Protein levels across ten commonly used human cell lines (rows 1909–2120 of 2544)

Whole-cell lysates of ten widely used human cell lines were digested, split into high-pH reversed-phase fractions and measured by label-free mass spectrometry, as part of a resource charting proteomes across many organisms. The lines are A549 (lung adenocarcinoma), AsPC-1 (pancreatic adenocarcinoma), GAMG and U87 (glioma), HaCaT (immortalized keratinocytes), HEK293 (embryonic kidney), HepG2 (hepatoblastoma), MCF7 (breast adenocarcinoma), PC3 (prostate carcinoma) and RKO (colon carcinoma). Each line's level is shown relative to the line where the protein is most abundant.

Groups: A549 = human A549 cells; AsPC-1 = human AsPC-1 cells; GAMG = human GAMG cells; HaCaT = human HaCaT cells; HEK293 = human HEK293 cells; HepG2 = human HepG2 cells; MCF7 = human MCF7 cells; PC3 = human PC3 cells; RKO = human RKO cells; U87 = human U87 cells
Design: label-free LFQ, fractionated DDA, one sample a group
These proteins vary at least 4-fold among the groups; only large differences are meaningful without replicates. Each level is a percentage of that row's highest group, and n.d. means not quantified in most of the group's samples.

| Gene name | Protein name | A549 | AsPC-1 | GAMG | HaCaT | HEK293 | HepG2 | MCF7 | PC3 | RKO | U87 |
| --- | --- | --- | --- | --- | --- | --- | --- | --- | --- | --- | --- |
| RAB3D | Ras-related protein Rab-3D | 12 | 61 | 7 | 14 | 12 | n.d. | 100 | 58 | 18 | 30 |
| MPDZ | Multiple PDZ domain protein | 100 | 16 | 35 | n.d. | 43 | 31 | 33 | 9 | n.d. | 80 |
| GALNS | N-acetylgalactosamine-6-sulfatase | 61 | 12 | 18 | 32 | 2 | 52 | 36 | 22 | 23 | 100 |
| RRM2B | Ribonucleoside-diphosphate reductase subunit M2 B | 30 | 32 | 37 | 2 | 29 | 100 | 40 | 87 | 97 | 67 |
| NBEAL2 | Neurobeachin-like protein 2 | 66 | 100 | <1 | 35 | 25 | 20 | 76 | 15 | 28 | n.d. |
| RAI1 | Retinoic acid-induced protein 1 | 97 | 15 | 12 | 55 | 49 | 24 | 100 | 15 | 12 | 10 |
| AIF1L | Allograft inflammatory factor 1-like | n.d. | 46 | n.d. | 21 | 41 | 14 | 100 | 13 | 49 | n.d. |
| BACC1 | BPTF-associated chromatin complex component 1 | 100 | 42 | 19 | 58 | 90 | 84 | 73 | 28 | 39 | 28 |
| MROH1 | Maestro heat-like repeat-containing protein family member 1 | 2 | 27 | 1 | 6 | n.d. | n.d. | 19 | 100 | 2 | 25 |
| CLPTM1L | Lipid scramblase CLPTM1L | 42 | 100 | 62 | 32 | 48 | 58 | 63 | 51 | 33 | 18 |
| PPIL2 | RING-type E3 ubiquitin-protein ligase PPIL2 | 57 | 57 | 56 | 100 | 64 | 60 | 67 | 21 | 69 | 34 |
| PARG | Poly(ADP-ribose) glycohydrolase | 42 | 36 | 8 | 54 | 67 | 30 | 38 | 100 | 38 | 42 |
| MTMR12 | Myotubularin-related protein 12 | 38 | 50 | 57 | 27 | 33 | 100 | 25 | 38 | 50 | 18 |
| CPA4 | Carboxypeptidase A4 | n.d. | 85 | 100 | <1 | n.d. | n.d. | n.d. | 1 | n.d. | 40 |
| AKT2 | non-specific serine/threonine protein kinase | 100 | 87 | 73 | 35 | 53 | 21 | 88 | 51 | 46 | 74 |
| CHAF1A | Chromatin assembly factor 1 subunit A | 38 | 32 | 43 | 52 | 100 | 6 | 30 | 38 | 84 | 34 |
| RRP8 | Ribosomal RNA-processing protein 8 | 72 | 22 | 48 | 58 | 60 | 100 | 89 | 43 | 60 | 72 |
| PUS10 | tRNA pseudouridine synthase Pus10 | 1 | 5 | n.d. | 5 | 3 | 100 | 10 | 7 | 4 | n.d. |
| COG6 | Conserved oligomeric Golgi complex subunit 6 | 45 | 70 | 24 | 48 | 34 | 60 | 100 | 29 | 20 | 50 |
| FER | Tyrosine-protein kinase Fer | 8 | 6 | 12 | 9 | 6 | 100 | 6 | 17 | 4 | 14 |
| IGSF3 | Immunoglobulin superfamily member 3 | 48 | 32 | 20 | 33 | 6 | n.d. | 100 | n.d. | 1 | n.d. |
| ENTPD2 | Ectonucleoside triphosphate diphosphohydrolase 2 | n.d. | n.d. | n.d. | n.d. | n.d. | 11 | 7 | n.d. | 100 | n.d. |
| SMAP2 | Stromal membrane-associated protein 2 | 16 | 33 | 43 | 18 | 51 | 59 | 39 | 100 | 77 | 47 |
| FUCA1 | Tissue alpha-L-fucosidase | 3 | 2 | 13 | 6 | 2 | 100 | 5 | 13 | 6 | n.d. |
| NUDT2 | Bis(5'-nucleosyl)-tetraphosphatase [asymmetrical] | 37 | 79 | 31 | 52 | 23 | 26 | 49 | 91 | 66 | 100 |
| CEP41 | Centrosomal protein of 41 kDa | 42 | 18 | 100 | 45 | 24 | 7 | 34 | 62 | 32 | 74 |
| RRAGA | Ras-related GTP-binding protein A | 24 | 59 | 73 | 33 | 39 | 38 | 26 | 64 | 43 | 100 |
| SCLY | Selenocysteine lyase | 74 | 38 | 32 | 45 | 63 | 100 | 35 | 15 | 49 | 40 |
| ACBD5 | Acyl-CoA-binding domain-containing protein 5 | 100 | 26 | 35 | 28 | 25 | 16 | 46 | 26 | 52 | 73 |
| NUBPL | Iron-sulfur cluster transfer protein NUBPL | 31 | 16 | 11 | 20 | 27 | 100 | 23 | 27 | 7 | 13 |
| HSPB8 | Heat shock protein beta-8 | 7 | n.d. | 47 | 6 | n.d. | n.d. | 100 | n.d. | n.d. | 54 |
| CYP4F11 | Cytochrome P450 4F11 | 100 | 23 | 27 | 27 | n.d. | 45 | 8 | n.d. | n.d. | n.d. |
| THBD | Thrombomodulin | 3 | 100 | n.d. | 12 | n.d. | n.d. | n.d. | n.d. | n.d. | 2 |
| CHAF1B | Chromatin assembly factor 1 subunit B | 35 | 44 | 50 | 52 | 100 | <1 | 36 | 31 | 60 | 34 |
| HEATR3 | HEAT repeat-containing protein 3 | 37 | 91 | 49 | 63 | 100 | 37 | 30 | 23 | 56 | 59 |
| BAZ2A | Bromodomain adjacent to zinc finger domain protein 2A | 56 | 74 | 11 | 78 | 76 | 50 | 61 | 10 | 100 | 6 |
| AAGAB | Alpha- and gamma-adaptin-binding protein p34 | 100 | 34 | 43 | 78 | 50 | n.d. | 77 | 24 | 30 | 36 |
| CA13 | Carbonic anhydrase 13 | n.d. | 7 | n.d. | 3 | 7 | 49 | n.d. | n.d. | 100 | 6 |
| KEAP1 | Kelch-like ECH-associated protein 1 | 3 | 100 | 10 | 86 | 54 | 29 | 46 | 95 | 98 | 38 |
| MT-CO3 | Cytochrome c oxidase subunit 3 | 58 | 54 | 34 | 78 | 70 | 100 | 66 | 4 | 29 | 76 |
| TIMP1 | Metalloproteinase inhibitor 1 | 10 | 9 | 13 | 9 | 5 | n.d. | 26 | 31 | 100 | 32 |
| GAN | Gigaxonin | 17 | 53 | 7 | 29 | 21 | 25 | 100 | 4 | 4 | 17 |
| KGD4 | Alpha-ketoglutarate dehydrogenase component 4 | 77 | 82 | 64 | 84 | 25 | 60 | 100 | 80 | 54 | 91 |
| RTF2 | Replication termination factor 2 | 37 | 56 | 86 | 83 | 30 | 19 | 100 | 64 | 93 | 54 |
| IBA57 | Iron-sulfur cluster assembly factor IBA57, mitochondrial | 29 | 31 | 3 | 48 | 42 | 100 | 26 | 61 | 30 | 20 |
| RAB27A | Ras-related protein Rab-27A | 17 | 30 | 30 | 32 | 7 | 26 | 29 | 7 | 5 | 100 |
| AURKB | Aurora kinase B | 34 | 46 | 45 | 100 | 70 | 7 | 35 | 35 | 68 | 32 |
| TRIM2 | Tripartite motif-containing protein 2 | n.d. | n.d. | 15 | 3 | 15 | 2 | <1 | 2 | 7 | 100 |
| EGLN1 | Egl nine homolog 1 | 100 | 25 | 73 | 36 | 59 | 19 | 21 | 96 | 70 | 49 |
| ARRB1 | Beta-arrestin-1 | 36 | 27 | 10 | 3 | 6 | 100 | 58 | 46 | 38 | n.d. |
| DOCK11 | Dedicator of cytokinesis protein 11 | 13 | n.d. | 3 | n.d. | 39 | n.d. | 3 | 1 | 2 | 100 |
| PTK2B | Protein-tyrosine kinase 2-beta | 17 | 67 | n.d. | 100 | n.d. | n.d. | n.d. | 5 | n.d. | n.d. |
| TDRKH | Tudor and KH domain-containing protein | 41 | 42 | 10 | 14 | 18 | 27 | 100 | 43 | 13 | n.d. |
| DNAJC1 | DnaJ homolog subfamily C member 1 | 70 | 17 | 49 | 47 | 27 | 28 | 100 | 51 | 21 | 73 |
| TESC | Calcineurin B homologous protein 3 | 100 | n.d. | n.d. | n.d. | 5 | 54 | n.d. | n.d. | 46 | n.d. |
| NME7 | Nucleoside diphosphate kinase homolog 7 | 36 | 20 | 100 | 57 | 49 | 8 | 13 | 38 | 46 | 30 |
| CTSL | Procathepsin L | 91 | 33 | 73 | 19 | n.d. | 23 | 36 | 11 | 100 | 97 |
| DUS2 | tRNA-dihydrouridine(20) synthase [NAD(P)+]-like | 64 | 24 | 13 | 67 | 36 | 15 | 100 | 8 | 52 | 77 |
| TPRG1L | Tumor protein p63-regulated gene 1-like protein | 8 | 13 | 12 | 41 | 2 | 8 | 6 | 100 | 18 | 23 |
| CLDN1 | Claudin-1 | 2 | 100 | n.d. | 26 | n.d. | 42 | n.d. | n.d. | n.d. | n.d. |
| EMILIN3 | EMILIN-3 | n.d. | n.d. | n.d. | n.d. | 1 | n.d. | n.d. | n.d. | n.d. | 100 |
| ADAM17 | Disintegrin and metalloproteinase domain-containing protein 17 | 68 | 57 | 15 | 9 | 26 | 43 | 38 | 100 | 31 | 10 |
| MAPT | Microtubule-associated protein tau | 2 | n.d. | n.d. | 2 | 5 | 17 | 100 | 15 | n.d. | n.d. |
| RASAL2 | Ras GTPase-activating protein nGAP | 30 | 86 | 53 | 100 | 22 | 6 | 9 | 12 | 9 | 41 |
| EIF2AK4 | eIF-2-alpha kinase GCN2 | 45 | 64 | 95 | 100 | 62 | 40 | 22 | 98 | 82 | 55 |
| WDR26 | WD repeat-containing protein 26 | 61 | 80 | 21 | 51 | 100 | 76 | 69 | 52 | 58 | 49 |
| NECTIN4 | Nectin-4 | n.d. | 100 | n.d. | 78 | 2 | n.d. | 90 | n.d. | n.d. | n.d. |
| IRF3 | Interferon regulatory factor 3a | 47 | 100 | 14 | 46 | 32 | 41 | 54 | 83 | 13 | 21 |
| TXN2 | Thioredoxin, mitochondrial | 48 | 59 | 48 | 25 | 45 | 97 | 100 | 58 | 89 | 73 |
| SCRN2 | Secernin-2 | 100 | 56 | 29 | 49 | 25 | 25 | 48 | 42 | 23 | 56 |
| CAMK1 | Calcium/calmodulin-dependent protein kinase type 1 | 33 | <1 | <1 | <1 | 100 | 62 | 19 | 63 | 81 | 20 |
| RAD18 | E3 ubiquitin-protein ligase RAD18 | 22 | 59 | 42 | 26 | 51 | 3 | 31 | 97 | 100 | 12 |
| PKIB | cAMP-dependent protein kinase inhibitor beta | n.d. | n.d. | n.d. | n.d. | 2 | n.d. | 100 | 39 | n.d. | 8 |
| NF1 | Neurofibromin | 82 | 82 | 99 | 100 | 92 | 3 | 39 | 84 | n.d. | 21 |
| MBD3 | Methyl-CpG-binding domain protein 3 | 23 | 37 | 15 | 23 | 100 | 29 | 73 | 36 | 49 | 37 |
| FADS1 | Acyl-CoA (8-3)-desaturase | 100 | 52 | 54 | 37 | 15 | 36 | 13 | 34 | n.d. | 25 |
| VPS13A | Intermembrane lipid transfer protein VPS13A | 44 | 23 | 68 | 100 | 53 | 46 | 77 | 26 | 40 | 41 |
| GOLGA1 | Golgin subfamily A member 1 | 81 | 66 | 80 | 86 | 16 | 39 | 77 | 38 | 55 | 100 |
| MLKL | Mixed lineage kinase domain-like protein | 73 | 51 | 5 | 95 | n.d. | 18 | 100 | 38 | 99 | 51 |
| CNRIP1 | CB1 cannabinoid receptor-interacting protein 1 | n.d. | n.d. | 27 | n.d. | 7 | 100 | n.d. | 22 | n.d. | 22 |
| ELMO2 | Engulfment and cell motility protein 2 | 100 | 22 | 79 | 32 | 38 | 66 | 22 | 98 | 52 | 87 |
| ALDH1L1 | Cytosolic 10-formyltetrahydrofolate dehydrogenase | 8 | 19 | n.d. | n.d. | 3 | 100 | n.d. | n.d. | n.d. | 68 |
| ABCA1 | Phospholipid-transporting ATPase ABCA1 | n.d. | n.d. | 3 | n.d. | n.d. | 2 | n.d. | 2 | n.d. | 100 |
| PRRC2B | Protein PRRC2B | 45 | 32 | 21 | 100 | 72 | 14 | 90 | n.d. | 60 | 37 |
| XPR1 | Solute carrier family 53 member 1 | 53 | 100 | 4 | 72 | 10 | 9 | 4 | 2 | 3 | 2 |
| COX17 | Cytochrome c oxidase copper chaperone | 51 | 51 | 66 | 23 | 68 | 58 | 78 | 100 | 36 | 61 |
| ACOX3 | Peroxisomal acyl-coenzyme A oxidase 3 | 56 | 15 | 100 | 21 | 8 | 35 | 45 | n.d. | 66 | 64 |
| HMG20A | High mobility group protein 20A | 67 | 41 | 40 | 63 | 100 | 71 | 80 | 19 | 70 | 17 |
| HERC5 | E3 ISG15--protein ligase HERC5 | 14 | 100 | 17 | n.d. | 18 | n.d. | n.d. | n.d. | n.d. | 6 |
| PDE4D | 3',5'-cyclic-AMP phosphodiesterase 4D | 100 | n.d. | n.d. | 3 | 1 | n.d. | 17 | n.d. | n.d. | n.d. |
| MAP2K6 | Dual specificity mitogen-activated protein kinase kinase 6 | 100 | 19 | n.d. | 13 | 29 | 63 | n.d. | 88 | n.d. | n.d. |
| GLMN | Glomulin | 47 | 66 | 60 | 59 | 100 | 59 | 28 | 17 | 38 | 35 |
| CDIPT | CDP-diacylglycerol--inositol 3-phosphatidyltransferase | 46 | 34 | 15 | 42 | 48 | 100 | 55 | 27 | 14 | 41 |
| ARMC10 | Armadillo repeat-containing protein 10 | 36 | 29 | 66 | 54 | 32 | 26 | 100 | 44 | 59 | 21 |
| DDX49 | Probable ATP-dependent RNA helicase DDX49 | 46 | 58 | 36 | 52 | 100 | 69 | 53 | 28 | 74 | 13 |
| SLC12A7 | Solute carrier family 12 member 7 | 40 | 100 | 6 | 10 | 6 | 22 | 19 | 40 | 7 | n.d. |
| MAPKAPK3 | MAP kinase-activated protein kinase 3 | 16 | 54 | 76 | 37 | 29 | 29 | 37 | 100 | 74 | 66 |
| GAMT | Guanidinoacetate N-methyltransferase | 45 | 4 | n.d. | 7 | 1 | 100 | 3 | 29 | n.d. | 15 |
| MAK16 | Protein MAK16 homolog | 82 | 40 | 60 | 38 | 61 | 84 | 61 | 24 | 100 | 42 |
| TMT1B | Thiol S-methyltransferase TMT1B | 72 | n.d. | n.d. | n.d. | 10 | 71 | 100 | 29 | 62 | 36 |
| CRLF3 | Cytokine receptor-like factor 3 | 49 | 100 | 76 | 49 | 67 | 29 | 30 | 16 | 76 | 45 |
| ZMYM3 | Zinc finger MYM-type protein 3 | 60 | 30 | 47 | 31 | 63 | 65 | 100 | 39 | 39 | 20 |
| AGRN | Agrin | 41 | 100 | 24 | 74 | 4 | 44 | 31 | 56 | 2 | n.d. |
| NAV1 | Neuron navigator 1 | 12 | 63 | 34 | 100 | 9 | 2 | n.d. | 4 | n.d. | 44 |
| AAMDC | Mth938 domain-containing protein | 47 | 10 | 33 | 3 | 100 | 50 | 45 | 73 | 22 | 11 |
| ACYP1 | Acylphosphatase-1 | 55 | 24 | 52 | 38 | 100 | 34 | 43 | 29 | 18 | 92 |
| HS1BP3 | HCLS1-binding protein 3 | 100 | 14 | 93 | 26 | 44 | 56 | 41 | 79 | 37 | 93 |
| TBC1D17 | TBC1 domain family member 17 | 40 | 27 | 35 | 15 | 12 | 15 | 15 | 50 | 11 | 100 |
| HOOK2 | Protein Hook homolog 2 | 10 | 36 | n.d. | 36 | 5 | 6 | 100 | 10 | 4 | 7 |
| NR0B1 | Nuclear receptor subfamily 0 group B member 1 | 100 | n.d. | n.d. | n.d. | n.d. | n.d. | n.d. | n.d. | n.d. | 21 |
| TRADD | Tumor necrosis factor receptor type 1-associated DEATH domain protein | 75 | 42 | 71 | 99 | 16 | 27 | 60 | 67 | 15 | 100 |
| PTER | N-acetyltaurine hydrolase | 48 | 6 | n.d. | 53 | 29 | 34 | 24 | 51 | 100 | 33 |
| HIGD1A | HIG1 domain family member 1A, mitochondrial | 18 | 99 | 21 | 8 | 36 | 100 | 10 | 55 | 71 | 36 |
| PARP9 | Protein mono-ADP-ribosyltransferase PARP9 | 3 | 100 | 14 | 82 | <1 | 1 | 28 | 23 | 1 | <1 |
| CHD7 | Chromodomain-helicase-DNA-binding protein 7 | 2 | 12 | n.d. | 3 | 100 | 39 | 16 | n.d. | 85 | n.d. |
| POFUT2 | GDP-fucose protein O-fucosyltransferase 2 | 19 | 16 | 100 | 2 | 19 | 89 | 12 | 41 | 7 | 66 |
| CFAP298 | Cilia- and flagella-associated protein 298 | 31 | 58 | 40 | 38 | 100 | 11 | 42 | 33 | 49 | 34 |
| NAB2 | NGFI-A-binding protein 2 | n.d. | 11 | n.d. | 58 | n.d. | 12 | 100 | 8 | 45 | 45 |
| MAPKAPK5 | MAP kinase-activated protein kinase 5 | 19 | 38 | 21 | 41 | 29 | 100 | 24 | 29 | n.d. | 16 |
| IREB2 | Iron-responsive element-binding protein 2 | 93 | 37 | 6 | 71 | 36 | 38 | 100 | 100 | 23 | 12 |
| ARL2BP | ADP-ribosylation factor-like protein 2-binding protein | 58 | 54 | 49 | 49 | 37 | 71 | 29 | 17 | 100 | 63 |
| CASP2 | Caspase-2 | 46 | 85 | 42 | 78 | 56 | 23 | 54 | 71 | 100 | 51 |
| SLC38A5 | Sodium-coupled neutral amino acid transporter 5 | n.d. | n.d. | n.d. | 100 | n.d. | 19 | n.d. | n.d. | 84 | n.d. |
| NAV2 | Neuron navigator 2 | 4 | n.d. | n.d. | 3 | 4 | 28 | 100 | 7 | 19 | 13 |
| ESRP2 | Epithelial splicing regulatory protein 2 | n.d. | 67 | n.d. | 79 | n.d. | 20 | 100 | 17 | 13 | n.d. |
| FZD6 | Frizzled-6 | 51 | 53 | 39 | 100 | 7 | n.d. | 58 | 57 | 55 | 39 |
| TRIM56 | E3 ubiquitin-protein ligase TRIM56 | 72 | 63 | 93 | 77 | 16 | 59 | 90 | 82 | 100 | 77 |
| HSF1 | Heat shock factor protein 1 | 69 | 45 | 33 | 54 | 37 | 37 | 91 | 79 | 100 | 13 |
| ACOT8 | Acyl-coenzyme A thioesterase 8 | 35 | 24 | 93 | 66 | 30 | 53 | 80 | 100 | 2 | 61 |
| C2orf72 | Uncharacterized protein C2orf72 | 3 | n.d. | n.d. | n.d. | 3 | 100 | n.d. | 3 | 3 | n.d. |
| CEBPB | CCAAT/enhancer-binding protein beta | 51 | 38 | 39 | 26 | n.d. | 100 | 16 | n.d. | 3 | 79 |
| KRT75 | Keratin, type II cytoskeletal 75 | 4 | 9 | n.d. | n.d. | n.d. | n.d. | <1 | 100 | n.d. | n.d. |
| SURF2 | Surfeit locus protein 2 | 27 | 55 | 41 | 100 | 62 | 5 | 46 | 36 | 64 | 9 |
| SLC35F2 | Solute carrier family 35 member F2 | 12 | 16 | 20 | 18 | 2 | 4 | 12 | 100 | 19 | 14 |
| DOCK9 | Dedicator of cytokinesis 9 | 45 | 84 | 10 | 100 | 27 | 1 | 20 | 38 | 1 | <1 |
| TSPYL5 | Testis-specific Y-encoded-like protein 5 | 100 | n.d. | n.d. | <1 | n.d. | n.d. | 76 | 41 | n.d. | n.d. |
| MICAL3 | [F-actin]-monooxygenase MICAL3 | 56 | 65 | 95 | 100 | 66 | 10 | 48 | 40 | 54 | 74 |
| PLEKHA5 | Pleckstrin homology domain-containing family A member 5 | 67 | 30 | 78 | 100 | 69 | 63 | 43 | 38 | 24 | 45 |
| TONSL | Tonsoku-like protein | 25 | 84 | 8 | 51 | 46 | 15 | 46 | 42 | 100 | 9 |
| MFN2 | Mitofusin-2 | 38 | 64 | 41 | 100 | 43 | 76 | 28 | 48 | 19 | 84 |
| PALD1 | Paladin | 11 | n.d. | n.d. | n.d. | 100 | n.d. | n.d. | n.d. | 65 | n.d. |
| TAF6L | TAF6-like RNA polymerase II p300/CBP-associated factor-associated factor 65 kDa subunit 6L | 77 | 33 | 20 | 62 | 100 | 26 | 46 | 24 | 53 | 18 |
| RPIA | Ribose-5-phosphate isomerase | 19 | 44 | 7 | 10 | 25 | 100 | 87 | 11 | 77 | 10 |
| NACAD | NAC-alpha domain-containing protein 1 | n.d. | n.d. | 100 | n.d. | 3 | n.d. | n.d. | n.d. | n.d. | n.d. |
| PDLIM3 | PDZ and LIM domain protein 3 | n.d. | n.d. | n.d. | n.d. | 100 | 15 | n.d. | n.d. | n.d. | n.d. |
| C8orf33 | UPF0488 protein C8orf33 | 75 | 57 | 24 | 34 | 81 | 25 | 75 | 63 | 100 | 15 |
| ITM2B | Integral membrane protein 2B | 22 | 53 | 50 | 54 | 8 | 100 | 14 | 30 | 21 | 31 |
| SLC33A1 | Acetyl-coenzyme A transporter 1 | 38 | 30 | 33 | 31 | 28 | 76 | 30 | 100 | 24 | 42 |
| RFK | Riboflavin kinase | 100 | 30 | 66 | 76 | 40 | 38 | 38 | 16 | 79 | 56 |
| MAP9 | Microtubule-associated protein 9 | 100 | 42 | 35 | n.d. | 51 | n.d. | 56 | 19 | 65 | 19 |
| RELN | Reelin | n.d. | n.d. | n.d. | n.d. | n.d. | 100 | n.d. | 14 | n.d. | n.d. |
| SLC29A1 | Equilibrative nucleoside transporter 1 | 35 | 57 | 48 | 76 | 24 | 46 | 81 | 61 | 100 | 51 |
| MORF4L2 | Mortality factor 4-like protein 2 | 20 | 51 | 84 | 80 | 60 | 37 | 100 | 46 | 72 | 63 |
| DSC2 | Desmocollin-2 | 38 | 32 | 21 | 100 | 34 | 67 | 55 | 25 | 26 | 20 |
| STX6 | Syntaxin-6 | 22 | 30 | 12 | 50 | 17 | 55 | 100 | 37 | 25 | 36 |
| DAB2IP | Disabled homolog 2-interacting protein | 9 | 8 | n.d. | 100 | 30 | 36 | 8 | 6 | 24 | n.d. |
| DCD | Dermcidin | 87 | 64 | 51 | 100 | 59 | 62 | 19 | 57 | 43 | 50 |
| SLC4A7 | Anion exchange protein | 45 | 33 | 85 | 12 | 12 | 39 | 33 | 100 | 60 | 70 |
| MYO5B | Unconventional myosin-Vb | <1 | 30 | n.d. | 100 | n.d. | 27 | 67 | n.d. | 5 | n.d. |
| RHOF | Rho-related GTP-binding protein RhoF | 66 | 100 | n.d. | n.d. | n.d. | 6 | 19 | 63 | 25 | n.d. |
| CASP8 | Caspase-8 | 100 | 67 | 52 | 49 | 5 | 40 | 71 | 75 | 94 | 72 |
| FAM120C | Constitutive coactivator of PPAR-gamma-like protein 2 | 35 | n.d. | 100 | 44 | 19 | 9 | 94 | 51 | n.d. | 33 |
| TMED3 | Transmembrane emp24 domain-containing protein 3 | 41 | 35 | 26 | 55 | 17 | 27 | 100 | 15 | 8 | 35 |
| CNTNAP1 | Contactin-associated protein 1 | 24 | 12 | 64 | n.d. | 12 | 100 | n.d. | 45 | 52 | 74 |
| PATJ | InaD-like protein | 35 | 100 | 37 | 79 | 5 | 4 | 62 | 44 | 2 | n.d. |
| ARHGAP12 | Rho GTPase-activating protein 12 | 100 | 8 | 60 | 41 | 40 | 82 | 57 | 24 | 59 | 77 |
| DNAJB4 | DnaJ homolog subfamily B member 4 | 100 | 25 | 75 | 44 | 47 | 24 | 4 | 25 | 79 | 89 |
| RABEP1 | Rab GTPase-binding effector protein 1 | 57 | 23 | 38 | 59 | 100 | 53 | 51 | 44 | 64 | 68 |
| SULF2 | Extracellular sulfatase Sulf-2 | <1 | <1 | 20 | 4 | n.d. | 3 | 59 | 100 | 11 | n.d. |
| SRSF4 | Serine/arginine-rich splicing factor 4 | 35 | 57 | 64 | 69 | 100 | 66 | 24 | 56 | 40 | 55 |
| DAPK1 | Death-associated protein kinase 1 | 96 | 100 | n.d. | 48 | 5 | 26 | n.d. | n.d. | 4 | n.d. |
| CD46 | Membrane cofactor protein | 60 | 100 | 30 | 39 | 5 | 78 | 11 | 39 | 8 | 33 |
| OSBP2 | Oxysterol-binding protein 2 | n.d. | 100 | n.d. | n.d. | n.d. | n.d. | 5 | 14 | 12 | 10 |
| GRN | Progranulin | 29 | 19 | 10 | 15 | 5 | 16 | 22 | 100 | 13 | 4 |
| AVL9 | Late secretory pathway protein AVL9 homolog | 43 | 21 | 78 | 18 | 30 | 34 | 47 | 53 | 36 | 100 |
| SPINT2 | Kunitz-type protease inhibitor 2 | 35 | 100 | n.d. | 25 | n.d. | n.d. | 66 | 37 | n.d. | n.d. |
| ARFGEF3 | Brefeldin A-inhibited guanine nucleotide-exchange protein 3 | 14 | 18 | 3 | 15 | 2 | 1 | 100 | 31 | 39 | 3 |
| NCS1 | Neuronal calcium sensor 1 | 36 | 27 | 60 | 47 | 48 | 8 | 51 | 11 | 100 | 93 |
| INCENP | Inner centromere protein | 28 | 66 | 73 | 73 | 100 | 4 | 44 | 55 | 71 | 37 |
| MRPL18 | Large ribosomal subunit protein uL18m | 66 | 36 | 39 | 51 | 64 | 100 | 47 | 18 | 39 | 44 |
| OASL | 2'-5'-oligoadenylate synthase-like protein | n.d. | 100 | 15 | 42 | n.d. | n.d. | 5 | 8 | n.d. | 29 |
| MPP1 | 55 kDa erythrocyte membrane protein | 7 | 9 | 100 | 4 | 50 | 14 | n.d. | 3 | n.d. | 23 |
| RANBP6 | Ran-binding protein 6 | 21 | 85 | 44 | 9 | 24 | 22 | 26 | 67 | 100 | 51 |
| KDM5C | Lysine-specific demethylase 5C | 54 | 36 | 100 | 17 | 94 | 14 | 76 | 41 | 29 | 10 |
| OPTN | Optineurin | 44 | 20 | 61 | 52 | n.d. | 21 | 9 | 25 | 38 | 100 |
| TOM1L1 | TOM1-like protein 1 | 100 | 37 | 11 | 53 | 56 | 46 | 51 | 41 | 61 | 5 |
| MCAT | Malonyl-CoA-acyl carrier protein transacylase, mitochondrial | 52 | 72 | 19 | 48 | 56 | 100 | 90 | 40 | 71 | 47 |
| CD70 | CD70 antigen | 39 | 14 | 85 | 41 | n.d. | n.d. | n.d. | n.d. | n.d. | 100 |
| C1GALT1 | Glycoprotein-N-acetylgalactosamine 3-beta-galactosyltransferase 1 | 33 | 18 | 53 | 14 | 14 | 100 | 10 | 18 | 13 | 30 |
| IRS2 | Insulin receptor substrate 2 | 61 | 19 | 15 | 10 | 100 | n.d. | 8 | n.d. | n.d. | n.d. |
| GTPBP6 | Putative GTP-binding protein 6 | 29 | 50 | 52 | 15 | 43 | 100 | 53 | 25 | 28 | 36 |
| GUSB | Beta-glucuronidase | 41 | 52 | 11 | 38 | 46 | 63 | 100 | 33 | 31 | 18 |
| PCLAF | PCNA-associated factor | 48 | 29 | 26 | 100 | 29 | n.d. | 17 | 29 | 49 | 11 |
| ADAM8 | Disintegrin and metalloproteinase domain-containing protein 8 | n.d. | 100 | n.d. | 11 | n.d. | n.d. | n.d. | 22 | n.d. | 18 |
| MSRA | Mitochondrial peptide methionine sulfoxide reductase | 59 | 12 | 44 | 32 | 6 | 11 | 77 | 2 | 28 | 100 |
| IGFBP4 | Insulin-like growth factor-binding protein 4 | 100 | 10 | n.d. | n.d. | n.d. | n.d. | n.d. | 54 | n.d. | n.d. |
| LRWD1 | Leucine-rich repeat and WD repeat-containing protein 1 | 61 | 58 | 47 | 52 | 67 | 59 | 100 | 34 | 84 | 22 |
| OTUD7B | OTU domain-containing protein 7B | 40 | 44 | 88 | 73 | 68 | 12 | 66 | 100 | 47 | 69 |
| LDLR | Low-density lipoprotein receptor | 25 | 64 | 92 | 38 | 3 | 80 | 29 | 77 | 82 | 100 |
| PLCD3 | 1-phosphatidylinositol 4,5-bisphosphate phosphodiesterase delta-3 | 93 | 62 | 33 | 84 | 26 | 43 | 52 | 100 | 20 | 6 |
| SMN1 | Survival motor neuron protein | 75 | 74 | 42 | 66 | 91 | 81 | 100 | 39 | 51 | 24 |
| DECR2 | Peroxisomal 2,4-dienoyl-CoA reductase [(3E)-enoyl-CoA-producing] | 100 | 37 | 5 | 21 | 3 | 89 | 70 | 29 | 25 | 26 |
| KIF7 | Kinesin-like protein KIF7 | 6 | 15 | 6 | 12 | 32 | 8 | 3 | 19 | 39 | 100 |
| FBRSL1 | Fibrosin-1-like protein | 2 | 16 | 1 | 100 | 27 | 3 | 24 | 31 | 9 | n.d. |
| BET1 | BET1 homolog | 57 | 22 | 56 | 28 | 32 | 51 | 59 | 69 | 41 | 100 |
| STX16 | Syntaxin-16 | 18 | 21 | 45 | 34 | 37 | 30 | 100 | 44 | 17 | 59 |
| NRCAM | Neuronal cell adhesion molecule | 100 | n.d. | <1 | n.d. | 3 | n.d. | 58 | n.d. | n.d. | n.d. |
| PRORP | Mitochondrial ribonuclease P catalytic subunit | 53 | 33 | n.d. | 43 | 22 | 100 | 99 | 38 | 34 | 19 |
| ABHD16A | Phosphatidylserine lipase ABHD16A | 48 | 100 | 47 | 64 | 13 | 43 | 53 | 54 | 31 | 13 |
| PPP4R3B | Serine/threonine-protein phosphatase 4 regulatory subunit 3B | 26 | 43 | 79 | 7 | 25 | 17 | 25 | 100 | 74 | 12 |
| ITSN1 | Intersectin-1 | 41 | 51 | 100 | 40 | 72 | 55 | 15 | 41 | 5 | 67 |
| KCTD5 | BTB/POZ domain-containing protein KCTD5 | 28 | 49 | 56 | 31 | 25 | 20 | 36 | 44 | 100 | 38 |